## Metabolite levels in hearts of sedentary and exercise-trained rats with and without ischemia-reperfusion

Sprague-Dawley rats either stayed sedentary or ran on a treadmill five days a week for six weeks at progressively higher speed and incline. Their hearts were then either collected as controls or isolated and challenged with global ischemia followed by reperfusion, a model of heart-attack injury in which trained hearts recover more contractile function. Small polar metabolites, sugars and fatty acids were profiled by untargeted GC-MS after trimethylsilyl derivatization.

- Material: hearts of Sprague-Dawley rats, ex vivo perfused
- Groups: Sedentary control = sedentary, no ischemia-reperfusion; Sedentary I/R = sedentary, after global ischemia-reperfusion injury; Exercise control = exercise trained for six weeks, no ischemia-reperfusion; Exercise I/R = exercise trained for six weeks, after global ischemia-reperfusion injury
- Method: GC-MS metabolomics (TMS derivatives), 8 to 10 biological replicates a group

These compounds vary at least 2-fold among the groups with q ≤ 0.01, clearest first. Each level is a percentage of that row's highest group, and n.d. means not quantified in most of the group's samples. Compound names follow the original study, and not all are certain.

name,Sedentary control,Sedentary I/R,Exercise control,Exercise I/R
Glycerol 3-phosphate,16,100,18,53
Serine,46,14,100,19
Creatinine,72,33,100,37
Histidine,57,17,100,31
Aspartic acid,71,20,100,37
Glutamine,78,35,100,35
Dehydroascorbic acid,99,42,100,34
Proline,61,23,100,33
Glucose 6-phosphate,40,100,57,99
Malic acid,61,32,100,49
Citric acid or Isocitric acid,42,77,76,100

Glucose 6-phosphate and glycerol 3-phosphate reach their highest levels in the hearts exposed to ischemia-reperfusion, as expected when glycogen breakdown and anaerobic glycolysis run during oxygen deprivation. Several amino acids, including serine, histidine, aspartic acid and proline, are lowest in sedentary hearts after ischemia-reperfusion and highest in trained control hearts. Trained control hearts also give a somewhat stronger overall signal, so modest differences that favour that group should be read with care.